== Protein levels in human ALL-SIL T-cell acute lymphoblastic leukemia cells after triciribine or vehicle for 6 and 24 hours ==

ALL-SIL is a human T-cell acute lymphoblastic leukemia cell line. The cells were cultured with 1 µM triciribine or the DMSO vehicle, and whole-cell proteomes were taken after 6 and 24 hours. Triciribine is a purine nucleoside analog, long described as an Akt inhibitor, although this study found no consistent suppression of Akt signalling. Inside cells, adenosine kinase converts it to its monophosphate (TCN-P), which is the main active form and behaves broadly like an antimetabolite.

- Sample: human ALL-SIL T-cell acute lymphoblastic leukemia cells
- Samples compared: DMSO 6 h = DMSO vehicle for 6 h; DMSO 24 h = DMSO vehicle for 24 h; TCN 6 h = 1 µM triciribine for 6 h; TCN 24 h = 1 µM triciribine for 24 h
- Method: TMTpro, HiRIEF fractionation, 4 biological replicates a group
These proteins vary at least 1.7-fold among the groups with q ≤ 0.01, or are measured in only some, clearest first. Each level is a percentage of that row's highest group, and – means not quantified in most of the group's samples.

- JUN [P05412]; DMSO 6 h = 24, DMSO 24 h = 23, TCN 6 h = 100, TCN 24 h = 32
- FAM133B [Q5BKY9]; DMSO 6 h = 33, DMSO 24 h = 34, TCN 6 h = 70, TCN 24 h = 100
- S100P [P25815]; DMSO 6 h = 34, DMSO 24 h = 34, TCN 6 h = 38, TCN 24 h = 100
- PLAU [P00749]; DMSO 6 h = 41, DMSO 24 h = 39, TCN 6 h = 100, TCN 24 h = 66
- ATF3 [P18847]; DMSO 6 h = 48, DMSO 24 h = 40, TCN 6 h = 100, TCN 24 h = 65
- MAT1A [Q00266]; DMSO 6 h = 51, DMSO 24 h = 43, TCN 6 h = 84, TCN 24 h = 100
- SRSF6 [Q13247]; DMSO 6 h = 28, DMSO 24 h = 29, TCN 6 h = 53, TCN 24 h = 100
- ENAH [Q8N8S7]; DMSO 6 h = 100, DMSO 24 h = 99, TCN 6 h = 73, TCN 24 h = 51
- GBP2 [P32456]; DMSO 6 h = 50, DMSO 24 h = 51, TCN 6 h = 68, TCN 24 h = 100
- HBP1 [O60381]; DMSO 6 h = 52, DMSO 24 h = 50, TCN 6 h = 98, TCN 24 h = 100
- RAD51AP1 [Q96B01]; DMSO 6 h = 95, DMSO 24 h = 100, TCN 6 h = 67, TCN 24 h = 51
- TMA7 [Q9Y2S6]; DMSO 6 h = 100, DMSO 24 h = 99, TCN 6 h = 85, TCN 24 h = 53
- ETS2 [P15036]; DMSO 6 h = 50, DMSO 24 h = 46, TCN 6 h = 100, TCN 24 h = 100
- PLIN2 [Q99541]; DMSO 6 h = 61, DMSO 24 h = 55, TCN 6 h = 80, TCN 24 h = 100
- CDC25B [P30305]; DMSO 6 h = 100, DMSO 24 h = 98, TCN 6 h = 57, TCN 24 h = 61
- PTMA [P06454]; DMSO 6 h = 93, DMSO 24 h = 100, TCN 6 h = 66, TCN 24 h = 53
- SERF2 [P84101]; DMSO 6 h = 100, DMSO 24 h = 97, TCN 6 h = 77, TCN 24 h = 53
- CFDP1 [Q9UEE9]; DMSO 6 h = 95, DMSO 24 h = 100, TCN 6 h = 81, TCN 24 h = 57
- LAMC1 [P11047]; DMSO 6 h = 58, DMSO 24 h = 52, TCN 6 h = 94, TCN 24 h = 100
- PTMS [P20962]; DMSO 6 h = 96, DMSO 24 h = 100, TCN 6 h = 83, TCN 24 h = 57
- SH3BGRL [O75368]; DMSO 6 h = 97, DMSO 24 h = 100, TCN 6 h = 83, TCN 24 h = 58
- TMEM134 [Q9H6X4]; DMSO 6 h = 100, DMSO 24 h = 95, TCN 6 h = 60, TCN 24 h = 51
- GYG1 [P46976]; DMSO 6 h = 92, DMSO 24 h = 100, TCN 6 h = 67, TCN 24 h = 55
- FBLN1 [P23142]; DMSO 6 h = 40, DMSO 24 h = 43, TCN 6 h = 59, TCN 24 h = 100
- TJP2 [Q9UDY2]; DMSO 6 h = 98, DMSO 24 h = 100, TCN 6 h = 69, TCN 24 h = 52
- SMIM24 [O75264]; DMSO 6 h = 97, DMSO 24 h = 100, TCN 6 h = 76, TCN 24 h = 55
- NFE2L2 [Q16236]; DMSO 6 h = 59, DMSO 24 h = 57, TCN 6 h = 100, TCN 24 h = 85
- SPATA13 [Q96N96]; DMSO 6 h = 92, DMSO 24 h = 100, TCN 6 h = 72, TCN 24 h = 57
- GFPT2 [O94808]; DMSO 6 h = 58, DMSO 24 h = 57, TCN 6 h = 89, TCN 24 h = 100
- SLC7A6OS [Q96CW6]; DMSO 6 h = 65, DMSO 24 h = 57, TCN 6 h = 100, TCN 24 h = 79
- ATF4 [P18848]; DMSO 6 h = 53, DMSO 24 h = 54, TCN 6 h = 100, TCN 24 h = 78
- SLC25A32 [Q9H2D1]; DMSO 6 h = 46, DMSO 24 h = 61, TCN 6 h = 81, TCN 24 h = 100
- DDX19A [Q9NUU7]; DMSO 6 h = 100, DMSO 24 h = 99, TCN 6 h = 82, TCN 24 h = 57
- PPP1R16B [Q96T49]; DMSO 6 h = 65, DMSO 24 h = 66, TCN 6 h = 57, TCN 24 h = 100
- CDR2L [Q86X02]; DMSO 6 h = 75, DMSO 24 h = 100, TCN 6 h = 59, TCN 24 h = 50
- PLS3 [P13797]; DMSO 6 h = 100, DMSO 24 h = 100, TCN 6 h = 81, TCN 24 h = 56
- PALS2 [Q9NZW5]; DMSO 6 h = 100, DMSO 24 h = 66, TCN 6 h = 56, TCN 24 h = 48
- SEMA5B [Q9P283]; DMSO 6 h = 100, DMSO 24 h = 99, TCN 6 h = 66, TCN 24 h = 57

The transcription factors JUN, ATF3, ATF4 and NFE2L2 all reach their highest level after 6 hours of triciribine, which fits an acute stress response. Proteins linked to DNA repair and mitotic entry, such as RAD51AP1 and CDC25B, are lower in the treated cells. That pattern is consistent with slowed proliferation in this drug-sensitive line.